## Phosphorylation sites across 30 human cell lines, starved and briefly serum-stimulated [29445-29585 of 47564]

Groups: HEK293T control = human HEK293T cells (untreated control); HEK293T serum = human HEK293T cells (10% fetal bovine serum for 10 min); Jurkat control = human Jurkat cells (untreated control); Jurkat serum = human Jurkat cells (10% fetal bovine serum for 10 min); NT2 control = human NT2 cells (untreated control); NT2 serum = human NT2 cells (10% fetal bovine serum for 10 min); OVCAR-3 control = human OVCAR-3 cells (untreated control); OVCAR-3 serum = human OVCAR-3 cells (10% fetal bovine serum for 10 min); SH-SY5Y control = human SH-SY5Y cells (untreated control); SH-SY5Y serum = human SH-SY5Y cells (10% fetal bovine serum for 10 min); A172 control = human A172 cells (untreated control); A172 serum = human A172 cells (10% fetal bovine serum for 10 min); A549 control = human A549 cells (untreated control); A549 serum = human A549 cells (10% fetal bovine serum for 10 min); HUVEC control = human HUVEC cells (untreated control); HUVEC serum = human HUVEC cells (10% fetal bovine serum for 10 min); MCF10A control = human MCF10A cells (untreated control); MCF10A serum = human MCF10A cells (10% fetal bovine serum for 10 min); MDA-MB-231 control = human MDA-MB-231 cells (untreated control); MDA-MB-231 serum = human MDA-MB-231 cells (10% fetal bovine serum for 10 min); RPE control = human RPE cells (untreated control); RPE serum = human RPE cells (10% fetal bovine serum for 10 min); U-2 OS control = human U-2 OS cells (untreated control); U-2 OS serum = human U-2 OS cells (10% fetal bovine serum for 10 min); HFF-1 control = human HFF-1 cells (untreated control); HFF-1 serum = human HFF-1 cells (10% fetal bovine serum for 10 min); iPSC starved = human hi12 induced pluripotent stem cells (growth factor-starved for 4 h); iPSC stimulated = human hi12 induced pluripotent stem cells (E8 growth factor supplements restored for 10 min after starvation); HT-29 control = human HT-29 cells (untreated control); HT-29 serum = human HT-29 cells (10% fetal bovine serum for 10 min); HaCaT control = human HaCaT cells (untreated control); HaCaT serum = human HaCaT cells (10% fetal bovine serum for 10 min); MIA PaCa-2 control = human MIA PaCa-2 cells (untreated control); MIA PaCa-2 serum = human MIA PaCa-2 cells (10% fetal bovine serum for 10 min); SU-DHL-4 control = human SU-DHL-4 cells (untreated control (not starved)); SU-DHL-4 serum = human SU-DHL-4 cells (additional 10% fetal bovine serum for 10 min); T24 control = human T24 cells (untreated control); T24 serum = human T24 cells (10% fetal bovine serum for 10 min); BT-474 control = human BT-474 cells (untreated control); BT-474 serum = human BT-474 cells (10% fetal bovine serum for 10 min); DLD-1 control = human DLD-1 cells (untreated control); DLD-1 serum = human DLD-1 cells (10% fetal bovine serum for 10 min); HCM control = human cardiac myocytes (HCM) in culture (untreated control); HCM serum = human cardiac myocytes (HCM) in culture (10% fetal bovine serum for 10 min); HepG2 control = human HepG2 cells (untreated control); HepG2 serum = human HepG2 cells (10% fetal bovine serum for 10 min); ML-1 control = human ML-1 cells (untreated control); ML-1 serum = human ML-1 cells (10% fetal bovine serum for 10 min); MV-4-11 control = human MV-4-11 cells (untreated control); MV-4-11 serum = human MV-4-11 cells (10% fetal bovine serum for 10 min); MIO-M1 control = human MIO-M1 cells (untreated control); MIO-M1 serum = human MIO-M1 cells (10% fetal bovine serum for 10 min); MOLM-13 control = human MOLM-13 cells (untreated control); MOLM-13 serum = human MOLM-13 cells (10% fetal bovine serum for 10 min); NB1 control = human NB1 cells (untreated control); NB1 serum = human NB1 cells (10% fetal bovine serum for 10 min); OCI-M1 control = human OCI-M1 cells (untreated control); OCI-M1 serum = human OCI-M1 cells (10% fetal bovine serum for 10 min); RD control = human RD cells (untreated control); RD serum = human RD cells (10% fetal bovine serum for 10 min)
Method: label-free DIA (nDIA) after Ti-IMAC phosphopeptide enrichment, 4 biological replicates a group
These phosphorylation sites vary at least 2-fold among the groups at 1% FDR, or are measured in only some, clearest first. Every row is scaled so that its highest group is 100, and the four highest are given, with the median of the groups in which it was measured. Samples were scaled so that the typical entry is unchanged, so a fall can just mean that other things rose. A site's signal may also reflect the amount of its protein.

Symbol	Site	Protein id	Protein	Levels
LSM14A	S183	Q8ND56	Protein LSM14 homolog A	HFF-1 control (100), SU-DHL-4 control (97), A549 control (95), HT-29 serum (91), median of 60 (48)
DDX41	S572	Q9UJV9	Probable ATP-dependent RNA helicase DDX41	T24 serum (100), OCI-M1 control (68), NT2 serum (67), Jurkat control (52), median of 10 (41)
RRM2	S377	P31350	Ribonucleoside-diphosphate reductase subunit M2	iPSC stimulated (100), OCI-M1 serum (83), U-2 OS serum (66), MOLM-13 control (65), median of 30 (11)
NUP214	S1045	P35658	Nuclear pore complex protein Nup214	BT-474 serum (100), DLD-1 serum (80), DLD-1 control (72), BT-474 control (72), median of 44 (46)
SNRNP48	S283	Q6IEG0	U11/U12 small nuclear ribonucleoprotein 48 kDa protein	Jurkat control (100), Jurkat serum (94), SU-DHL-4 control (37), SU-DHL-4 serum (31), median of 18 (16)
XRCC5	S695	P13010	X-ray repair cross-complementing protein 5	SU-DHL-4 control (100), SU-DHL-4 serum (92), MIA PaCa-2 control (43), MIA PaCa-2 serum (35), median of 14 (7)
CYTH2	T58	Q99418	Cytohesin-2	iPSC starved (100), NB1 control (84), NB1 serum (69), DLD-1 control (69), median of 40 (25)
RERE	S1266	Q9P2R6	Arginine-glutamic acid dipeptide repeats protein	HCM serum (100), SH-SY5Y serum (93), SH-SY5Y control (80), OVCAR-3 serum (79), median of 60 (45)
RNPEP	S650	Q9H4A4	Aminopeptidase B	MCF10A control (100), MCF10A serum (78), HaCaT control (64), Jurkat serum (45), median of 28 (24)
MDH2	S246	P40926	Malate dehydrogenase, mitochondrial	BT-474 control (100), ML-1 control (91), BT-474 serum (87), SU-DHL-4 control (61), median of 12 (40)
KLF3	S108	P57682	Krueppel-like factor 3	HaCaT control (100), HT-29 serum (56), HT-29 control (52), OVCAR-3 control (51), median of 26 (25)
SCNN1B	T615	P51168	Epithelial sodium channel subunit beta	MCF10A serum (100), MCF10A control (91), ML-1 serum (4), ML-1 control (1)
ACTB	Y169	P60709	Actin, cytoplasmic 1	A549 control (100), NB1 control (44), Jurkat control (42), A549 serum (30), median of 18 (14)
PHKA2	S975	P46019	Phosphorylase b kinase regulatory subunit alpha, liver isoform	BT-474 control (100), BT-474 serum (75), HepG2 control (74), HepG2 serum (72), median of 14 (29)
TPR	S2136	P12270	Nucleoprotein TPR	OVCAR-3 control (100), OVCAR-3 serum (60), U-2 OS serum (59), T24 serum (7), median of 8 (5)
CBL	S483	P22681	E3 ubiquitin-protein ligase CBL	MIO-M1 control (100), NB1 control (95), MIO-M1 serum (94), HUVEC control (93), median of 60 (49)
FLCN	S571	Q8NFG4	Folliculin	BT-474 control (100), MDA-MB-231 serum (97), MOLM-13 control (87), A172 control (82), median of 46 (33)
CCNT1	S577	O60563	Cyclin-T1	DLD-1 serum (100), U-2 OS serum (91), ML-1 serum (85), A549 serum (58), median of 16 (25)
SCYL2	S292	Q6P3W7	SCY1-like protein 2	BT-474 serum (100), BT-474 control (94), OCI-M1 serum (68), OCI-M1 control (60), median of 8 (35)
NET1	S122	Q7Z628	Neuroepithelial cell-transforming gene 1 protein	BT-474 control (100), BT-474 serum (19), OCI-M1 control (3), OCI-M1 serum (2)
HROB	T424	Q8N3J3	Homologous recombination OB-fold protein	MOLM-13 serum (100), MV-4-11 serum (89), MOLM-13 control (80), MV-4-11 control (70), median of 24 (17)
MTMR4	S8	Q9NYA4	Phosphatidylinositol-3,5-bisphosphate 3-phosphatase MTMR4	Jurkat control (100), Jurkat serum (83), NB1 serum (68), NB1 control (60), median of 20 (13)
RPTOR	S863	Q8N122	Regulatory-associated protein of mTOR	HFF-1 serum (100), HepG2 serum (92), HepG2 control (79), HCM serum (77), median of 60 (45)
AKAP13	S131	Q12802	A-kinase anchor protein 13	SU-DHL-4 serum (100), SU-DHL-4 control (96), HUVEC control (24), ML-1 control (16), median of 8 (12)
SKIC2	S882	Q15477	Superkiller complex protein 2	RD control (100), HCM control (99), HCM serum (94), RD serum (85), median of 24 (33)
UBR5	Y1746	O95071	E3 ubiquitin-protein ligase UBR5	A549 serum (100), MV-4-11 control (88), HepG2 control (77), U-2 OS serum (62), median of 20 (23)
KATNAL1	S174	Q9BW62	Katanin p60 ATPase-containing subunit A-like 1	T24 serum (100), SU-DHL-4 serum (52), SU-DHL-4 control (44), T24 control (41), median of 18 (10)
HUWE1	S2236	Q7Z6Z7	E3 ubiquitin-protein ligase HUWE1	MOLM-13 serum (100), MOLM-13 control (66), HaCaT control (28), HaCaT serum (25), median of 14 (18)
RASGRP1	S694	O95267	RAS guanyl-releasing protein 1	Jurkat serum (100), Jurkat control (78), SU-DHL-4 control (74), SU-DHL-4 serum (60), median of 6 (60)
PTPRZ1	Y2179	P23471	Receptor-type tyrosine-protein phosphatase zeta	iPSC stimulated (100), iPSC starved (48), NT2 serum (7), NT2 control (3), median of 6 (3)
PCBP1	S190	Q15365	Poly(rC)-binding protein 1	HT-29 serum (100), HT-29 control (95), HepG2 control (81), HepG2 serum (80), median of 60 (42)
APC2	S108	O95996	Adenomatous polyposis coli protein 2	NB1 serum (100), NB1 control (94), SH-SY5Y serum (67), SH-SY5Y control (49), median of 6 (49)
HSP90AB1	T85	P08238	Heat shock protein HSP 90-beta	HepG2 control (100), HepG2 serum (97), A172 control (69), A172 serum (63), median of 16 (15)
TNRC6A	S1503	Q8NDV7	Trinucleotide repeat-containing gene 6A protein	HFF-1 control (100), HUVEC control (92), RPE control (62), A549 serum (48), median of 34 (17)
TMEM200A	S471	Q86VY9	Transmembrane protein 200A	DLD-1 control (100), DLD-1 serum (71), HCM serum (25), HCM control (13), median of 10 (8)
ZBTB3	S549	Q9H5J0	Zinc finger and BTB domain-containing protein 3	iPSC starved (100), iPSC stimulated (99), NT2 control (66), NT2 serum (61), median of 60 (23)
HSPA4	S415	P34932	Heat shock 70 kDa protein 4	Jurkat control (100), Jurkat serum (94), U-2 OS serum (47), U-2 OS control (41), median of 14 (18)
LAP3	S28	P28838	Cytosol aminopeptidase	HepG2 control (100), HepG2 serum (80), HCM serum (54), NT2 serum (50), median of 26 (14)
SYDE1	Y251	Q6ZW31	Rho GTPase-activating protein SYDE1	U-2 OS control (100), U-2 OS serum (67), MIA PaCa-2 serum (27), MIA PaCa-2 control (17), median of 6 (17)
ARHGAP44	S493	Q17R89	Rho GTPase-activating protein 44	MV-4-11 serum (100), MV-4-11 control (91), iPSC starved (68), iPSC stimulated (55), median of 26 (12)
ZNF608	Y1101	Q9ULD9	Zinc finger protein 608	MIO-M1 serum (100), MIO-M1 control (92), HUVEC control (48), HFF-1 control (35), median of 10 (26)
OSER1	S125	Q9NX31	Oxidative stress-responsive serine-rich protein 1	OVCAR-3 serum (100), T24 serum (95), MIA PaCa-2 control (32), MIA PaCa-2 serum (13), median of 10 (7)
ANK2	S1929	Q01484	Ankyrin-2	NB1 control (100), NB1 serum (62), SH-SY5Y serum (46), SH-SY5Y control (22), median of 6 (22)
SNAPIN	S126	O95295	SNARE-associated protein Snapin	HCM serum (100), HCM control (97), HFF-1 serum (74), HFF-1 control (70), median of 14 (48)
MPDZ	S234	O75970	Multiple PDZ domain protein	A549 serum (100), NT2 control (87), iPSC stimulated (82), T24 serum (78), median of 16 (38)
LIMA1	S709	Q9UHB6	LIM domain and actin-binding protein 1	HFF-1 control (100), HaCaT control (90), HaCaT serum (58), HT-29 control (45), median of 12 (15)
APPL1	S496	Q9UKG1	DCC-interacting protein 13-alpha	OVCAR-3 serum (100), iPSC starved (69), iPSC stimulated (14), OVCAR-3 control (12), median of 12 (4)
BARD1	S330	Q99728	BRCA1-associated RING domain protein 1	SU-DHL-4 control (100), SU-DHL-4 serum (91), T24 control (62), HaCaT control (53), median of 18 (23)
ABLIM1	T690	O14639	Actin-binding LIM protein 1	U-2 OS serum (100), U-2 OS control (97), NB1 serum (30), RD control (28), median of 16 (17)
DST	S7432	Q03001	Dystonin	MDA-MB-231 control (100), MDA-MB-231 serum (85), iPSC stimulated (26), iPSC starved (25), median of 16 (11)
MED13L	T763	Q71F56	Mediator of RNA polymerase II transcription subunit 13-like	MV-4-11 control (100), MOLM-13 serum (75), MIO-M1 serum (54), MOLM-13 control (53), median of 16 (14)
KAT6A	T369	Q92794	Histone acetyltransferase KAT6A	HCM serum (100), BT-474 serum (57), BT-474 control (35), HUVEC serum (26), median of 12 (14)
GMPS	S156	P49915	GMP synthase [glutamine-hydrolyzing]	A549 control (100), RD serum (81), MCF10A control (73), OVCAR-3 serum (67), median of 18 (25)
NADK	S50	O95544	NAD kinase	Jurkat control (100), Jurkat serum (92), MV-4-11 serum (73), OCI-M1 control (62), median of 14 (48)
SH2B1	S376	Q9NRF2	SH2B adapter protein 1	MIO-M1 serum (100), ML-1 serum (66), HCM serum (61), HCM control (59), median of 32 (22)
USP5	T289	P45974	Ubiquitin carboxyl-terminal hydrolase 5	BT-474 serum (100), BT-474 control (73), NT2 control (42), MIO-M1 serum (35), median of 16 (21)
TBC1D10B	T148	Q4KMP7	TBC1 domain family member 10B	HFF-1 control (100), HUVEC control (89), HUVEC serum (81), HCM control (72), median of 60 (28)
AFF4	S378	Q9UHB7	AF4/FMR2 family member 4	SU-DHL-4 serum (100), Jurkat control (90), SU-DHL-4 control (73), T24 serum (20), median of 12 (16)
TOM1L2	S489	Q6ZVM7	TOM1-like protein 2	HUVEC serum (100), HUVEC control (73), HCM control (20), HCM serum (9), median of 6 (9)
USP36	S429	Q9P275	Ubiquitin carboxyl-terminal hydrolase 36	Jurkat serum (100), Jurkat control (91), MOLM-13 control (90), OCI-M1 control (86), median of 38 (33)
MRPS11	T16	P82912	Small ribosomal subunit protein uS11m	A172 serum (100), A172 control (69), HEK293T serum (64), HEK293T control (56), median of 18 (36)
RBBP7	S99	Q16576	Histone-binding protein RBBP7	SU-DHL-4 serum (100), SU-DHL-4 control (51), Jurkat serum (38), MOLM-13 control (10), median of 6 (10)
CHAMP1	S405	Q96JM3	Chromosome alignment-maintaining phosphoprotein 1	NT2 control (100), NT2 serum (95), SH-SY5Y control (89), SH-SY5Y serum (87), median of 60 (51)
DPP9	S45	Q86TI2	Dipeptidyl peptidase 9	MDA-MB-231 serum (100), A172 control (71), A172 serum (71), MDA-MB-231 control (65), median of 10 (6)
HUWE1	S1903	Q7Z6Z7	E3 ubiquitin-protein ligase HUWE1	OVCAR-3 serum (100), NT2 control (44), OVCAR-3 control (42), HEK293T control (38), median of 18 (13)
OSBPL2	T62	Q9H1P3	Oxysterol-binding protein-related protein 2	HepG2 control (100), ML-1 serum (40), MV-4-11 serum (24), BT-474 control (18), median of 14 (5)
OGA	T709	O60502	Protein O-GlcNAcase	MDA-MB-231 serum (100), MDA-MB-231 control (84), iPSC stimulated (73), RD control (66), median of 6 (66)
PLEC	S3580	Q15149	Plectin	HFF-1 control (100), HFF-1 serum (69), HCM control (43), HCM serum (41), median of 18 (19)
MAGED2	S191	Q9UNF1	Melanoma-associated antigen D2	U-2 OS serum (100), Jurkat control (50), OVCAR-3 serum (48), OVCAR-3 control (31), median of 12 (21)
CDK17	S105	Q00537	Cyclin-dependent kinase 17	HUVEC control (100), HUVEC serum (84), RPE control (27), DLD-1 control (16), median of 10 (11)
BRD4	S1126	O60885	Bromodomain-containing protein 4	SU-DHL-4 control (100), SU-DHL-4 serum (89), HFF-1 serum (56), RPE serum (52), median of 60 (25)
OCIAD2	S144	Q56VL3	OCIA domain-containing protein 2	Jurkat control (100), Jurkat serum (79), HT-29 serum (23), HT-29 control (17), median of 6 (17)
DDX27	S715	Q96GQ7	Probable ATP-dependent RNA helicase DDX27	A549 control (100), A549 serum (81), HEK293T control (73), HEK293T serum (69), median of 28 (34)
VANGL2	S58	Q9ULK5	Vang-like protein 2	iPSC stimulated (100), iPSC starved (90), NT2 serum (75), NT2 control (47), median of 24 (18)
LILRB1	S579	Q8NHL6	Leukocyte immunoglobulin-like receptor subfamily B member 1	MV-4-11 serum (100), MV-4-11 control (80), MOLM-13 serum (27), MOLM-13 control (27), median of 6 (27)
ARHGAP12	S213	Q8IWW6	Rho GTPase-activating protein 12	A549 serum (100), A549 control (<1)
EPS15	S324	P42566	Epidermal growth factor receptor substrate 15	HFF-1 serum (100), HFF-1 control (94), HCM serum (94), HepG2 serum (89), median of 60 (45)
PHRF1	S846	Q9P1Y6	PHD and RING finger domain-containing protein 1	MOLM-13 serum (100), OCI-M1 serum (87), MOLM-13 control (77), OCI-M1 control (70), median of 12 (27)
MYH9	S728	P35579	Myosin-9	MIO-M1 serum (100), ML-1 serum (93), HaCaT serum (82), HFF-1 control (67), median of 28 (17)
TAGLN2	S11	P37802	Transgelin-2	HCM control (100), HCM serum (61), MCF10A serum (13), ML-1 control (7), median of 10 (4)
SPIRE1	S484	Q08AE8	Protein spire homolog 1	RPE control (100), iPSC starved (20), HFF-1 control (17), BT-474 serum (17), median of 16 (7)
MAST2	S1671	Q6P0Q8	Microtubule-associated serine/threonine-protein kinase 2	MIO-M1 serum (100), NT2 serum (79), HCM control (61), MV-4-11 control (54), median of 20 (19)
GOLGB1	S1568	Q14789	Golgin subfamily B member 1	HT-29 serum (100), HT-29 control (83), BT-474 control (34), BT-474 serum (28), median of 16 (12)
SOS2	S1132	Q07890	Son of sevenless homolog 2	BT-474 control (100), ML-1 control (90), NB1 control (81), T24 control (73), median of 18 (17)
RAB3GAP2	S568	Q9H2M9	Rab3 GTPase-activating protein non-catalytic subunit	OCI-M1 control (100), OCI-M1 serum (89), MCF10A serum (88), NB1 control (67), median of 18 (26)
USP43	S844	Q70EL4	Ubiquitin carboxyl-terminal hydrolase 43	OVCAR-3 control (100), OVCAR-3 serum (29), DLD-1 serum (23), DLD-1 control (<1)
GDAP1L1	S38	Q96MZ0	Ganglioside-induced differentiation-associated protein 1-like 1	NB1 serum (100), NB1 control (61), SH-SY5Y control (4), NT2 serum (3), median of 6 (3)
TAF2	S1090	Q6P1X5	Transcription initiation factor TFIID subunit 2	HT-29 control (100), HCM control (87), HCM serum (45), BT-474 serum (20), median of 10 (16)
LMNA	T218	P02545	Prelamin-A/C	HFF-1 serum (100), HFF-1 control (90), MIO-M1 serum (86), HUVEC control (84), median of 8 (70)
IGSF9B	S1215	Q9UPX0	Protein turtle homolog B	SH-SY5Y control (100), SH-SY5Y serum (35), MIA PaCa-2 control (34), NB1 serum (3), median of 6 (3)
KIF18B	T606	Q86Y91	Kinesin-like protein KIF18B	MDA-MB-231 serum (100), DLD-1 serum (61), RD control (46), MOLM-13 serum (46), median of 30 (17)
MARCHF7	S32	Q9H992	E3 ubiquitin-protein ligase MARCHF7	OVCAR-3 serum (100), OVCAR-3 control (77), HT-29 serum (9), ML-1 control (6), median of 6 (6)
CDC42BPB	S1659	Q9Y5S2	Serine/threonine-protein kinase MRCK beta	OVCAR-3 serum (100), T24 serum (34), MCF10A serum (15), OVCAR-3 control (8), median of 8 (5)
GPATCH2	S195	Q9NW75	G patch domain-containing protein 2	Jurkat serum (100), NT2 serum (79), A172 serum (74), OVCAR-3 serum (57), median of 40 (14)
SASH1	S320	O94885	SAM and SH3 domain-containing protein 1	MOLM-13 serum (100), MOLM-13 control (62), iPSC stimulated (47), RD serum (46), median of 18 (18)
ZSCAN21	S236	Q9Y5A6	Zinc finger and SCAN domain-containing protein 21	iPSC starved (100), NT2 serum (64), iPSC stimulated (61), MIA PaCa-2 control (30), median of 16 (19)
INCENP	S291	Q9NQS7	Inner centromere protein	MCF10A serum (100), RPE serum (86), HFF-1 control (22), HFF-1 serum (7), median of 6 (7)
LARP1	S861	Q6PKG0	La-related protein 1	OCI-M1 control (100), OCI-M1 serum (73), HT-29 serum (72), MV-4-11 serum (72), median of 12 (48)
SALL3	S940	Q9BXA9	Sal-like protein 3	NT2 control (100), NT2 serum (88), iPSC starved (40), iPSC stimulated (38), median of 6 (38)
PUM1	S185	Q14671	Pumilio homolog 1	iPSC stimulated (100), iPSC starved (91), HEK293T serum (62), U-2 OS control (60), median of 28 (12)
TRAPPC8	S273	Q9Y2L5	Trafficking protein particle complex subunit 8	Jurkat serum (100), Jurkat control (63), SH-SY5Y control (<1), SH-SY5Y serum (<1)
XRCC1	T453	P18887	DNA repair protein XRCC1	HT-29 control (100), HT-29 serum (98), Jurkat serum (72), Jurkat control (65), median of 60 (37)
XRCC1	S447	P18887	DNA repair protein XRCC1	HT-29 control (100), HT-29 serum (98), Jurkat serum (72), Jurkat control (65), median of 60 (37)
FSCN1	T403	Q16658	Fascin	MIO-M1 control (100), RD serum (86), RD control (75), SH-SY5Y control (59), median of 14 (11)
NUP107	S57	P57740	Nuclear pore complex protein Nup107	HEK293T control (100), HEK293T serum (59), OVCAR-3 control (51), RD control (35), median of 12 (17)
SPIRE2	S702	Q8WWL2	Protein spire homolog 2	ML-1 serum (100), ML-1 control (79), MIO-M1 serum (63), HepG2 serum (57), median of 20 (30)
ZFAND6	S125	Q6FIF0	AN1-type zinc finger protein 6	BT-474 control (100), BT-474 serum (32), RD serum (25), OCI-M1 serum (24), median of 22 (12)
MED24	S882	O75448	Mediator of RNA polymerase II transcription subunit 24	MV-4-11 control (100), MV-4-11 serum (94), HaCaT serum (28), T24 control (9), median of 8 (4)
TRIM9	S46	Q9C026	E3 ubiquitin-protein ligase TRIM9	NB1 control (100), A549 serum (89), SU-DHL-4 control (62), SU-DHL-4 serum (58), median of 20 (30)
PABPC1	S39	P11940	Polyadenylate-binding protein 1	SU-DHL-4 control (100), SU-DHL-4 serum (76), MOLM-13 serum (69), OCI-M1 control (66), median of 16 (22)
RIMS2	S1092	Q9UQ26	Regulating synaptic membrane exocytosis protein 2	iPSC starved (100), iPSC stimulated (87), NT2 control (86), BT-474 control (79), median of 8 (59)
ABRAXAS1	S48	Q6UWZ7	BRCA1-A complex subunit Abraxas 1	iPSC stimulated (100), U-2 OS serum (60), iPSC starved (48), NT2 serum (47), median of 12 (9)
TMEM106B	T54	Q9NUM4	Transmembrane protein 106B	HCM control (100), HCM serum (11), DLD-1 serum (4), DLD-1 control (4), median of 8 (1)
PABIR1	S187	Q96E09	PPP2R1A-PPP2R2A-interacting phosphatase regulator 1	ML-1 control (100), HT-29 serum (90), HEK293T control (85), HT-29 control (82), median of 28 (43)
SRP72	T528	O76094	Signal recognition particle subunit SRP72	HCM control (100), HCM serum (90), RD control (13), RD serum (10), median of 6 (10)
GAGE7	S33	O76087	G antigen 7	RD serum (100), RD control (17), NT2 serum (12), NT2 control (<1)
CHMP4C	S192	Q96CF2	Charged multivesicular body protein 4c	HT-29 serum (100), BT-474 serum (90), HT-29 control (69), BT-474 control (54), median of 8 (25)
PPFIA1	S520	Q13136	Liprin-alpha-1	ML-1 serum (100), HCM serum (99), MIO-M1 serum (73), MCF10A control (68), median of 22 (20)
PDLIM5	S2	Q96HC4	PDZ and LIM domain protein 5	RPE control (100), HUVEC control (100), HUVEC serum (86), RPE serum (69), median of 16 (27)
HUWE1	S2508	Q7Z6Z7	E3 ubiquitin-protein ligase HUWE1	U-2 OS serum (100), U-2 OS control (51), iPSC stimulated (50), MDA-MB-231 serum (36), median of 12 (19)
NCAM1	S780	P13591	Neural cell adhesion molecule 1	NB1 control (100), NB1 serum (81), SH-SY5Y control (20), OVCAR-3 control (9), median of 6 (9)
KIF1B	S1605	O60333	Kinesin-like protein KIF1B	Jurkat control (100), Jurkat serum (76), NT2 control (32), ML-1 control (31), median of 24 (15)
NCF1B	S349	A6NI72	Putative neutrophil cytosol factor 1B	SU-DHL-4 control (100), SU-DHL-4 serum (99), MOLM-13 serum (23), MOLM-13 control (22), median of 8 (17)
NPEPPS	S39	P55786	Puromycin-sensitive aminopeptidase	HCM serum (100), RPE serum (56), MDA-MB-231 serum (56), OVCAR-3 serum (55), median of 38 (12)
PALB2	S59	Q86YC2	Partner and localizer of BRCA2	NT2 serum (100), NT2 control (38), NB1 serum (12), NB1 control (5), median of 10 (4)
NFIX	Y383	Q14938	Nuclear factor 1 X-type	RPE serum (100), HCM serum (79), MIA PaCa-2 serum (55), MCF10A serum (40), median of 16 (12)
NEDD4L	S328	Q96PU5	E3 ubiquitin-protein ligase NEDD4-like	HepG2 control (100), HepG2 serum (77), DLD-1 serum (35), DLD-1 control (33), median of 22 (14)
CDV3	Y190	Q9UKY7	Protein CDV3 homolog	OVCAR-3 serum (100), OVCAR-3 control (66), HUVEC serum (38), HUVEC control (33), median of 8 (13)
AHNAK	S337	Q09666	Neuroblast differentiation-associated protein AHNAK	HFF-1 serum (100), HCM control (74), MIO-M1 serum (73), HFF-1 control (71), median of 16 (23)
KIF5B	S933	P33176	Kinesin-1 heavy chain	HUVEC control (100), SH-SY5Y control (94), SH-SY5Y serum (92), HUVEC serum (90), median of 60 (48)
MSL1	S401	Q68DK7	Male-specific lethal 1 homolog	Jurkat control (100), iPSC starved (67), iPSC stimulated (56), T24 control (51), median of 28 (21)
GAPVD1	S950	Q14C86	GTPase-activating protein and VPS9 domain-containing protein 1	A172 control (100), A172 serum (97), NT2 control (88), iPSC stimulated (87), median of 50 (49)
DMXL2	S1400	Q8TDJ6	DmX-like protein 2	RD control (100), T24 control (96), T24 serum (95), MIO-M1 serum (91), median of 54 (39)
U2AF1	S145	Q01081	Splicing factor U2AF 35 kDa subunit	MOLM-13 serum (100), OCI-M1 serum (86), OCI-M1 control (81), MOLM-13 control (80), median of 10 (75)
SAV1	S56	Q9H4B6	Protein salvador homolog 1	DLD-1 control (100), DLD-1 serum (88), iPSC starved (78), iPSC stimulated (63), median of 12 (23)
ARMCX2	S70	Q7L311	Armadillo repeat-containing X-linked protein 2	iPSC starved (100), iPSC stimulated (99), NT2 control (53), HUVEC control (40), median of 22 (14)
KIAA1614	S999	Q5VZ46	Uncharacterized protein KIAA1614	HFF-1 control (100), HCM control (74), HFF-1 serum (68), HCM serum (55), median of 6 (55)
RPL9	T19	P32969	Large ribosomal subunit protein uL6	MOLM-13 serum (100), MOLM-13 control (78), ML-1 control (22), SU-DHL-4 control (15), median of 20 (11)
RILPL1	S145	Q5EBL4	RILP-like protein 1	A549 control (100), MCF10A control (49), A549 serum (48), MCF10A serum (27), median of 14 (9)
CECR2	S422	Q9BXF3	Chromatin remodeling regulator CECR2	iPSC stimulated (100), iPSC starved (83), NT2 serum (68), NT2 control (56), median of 10 (15)
AHNAK2	S1189	Q8IVF2	Protein AHNAK2	HFF-1 control (100), HCM serum (64), HFF-1 serum (63), HCM control (40), median of 12 (15)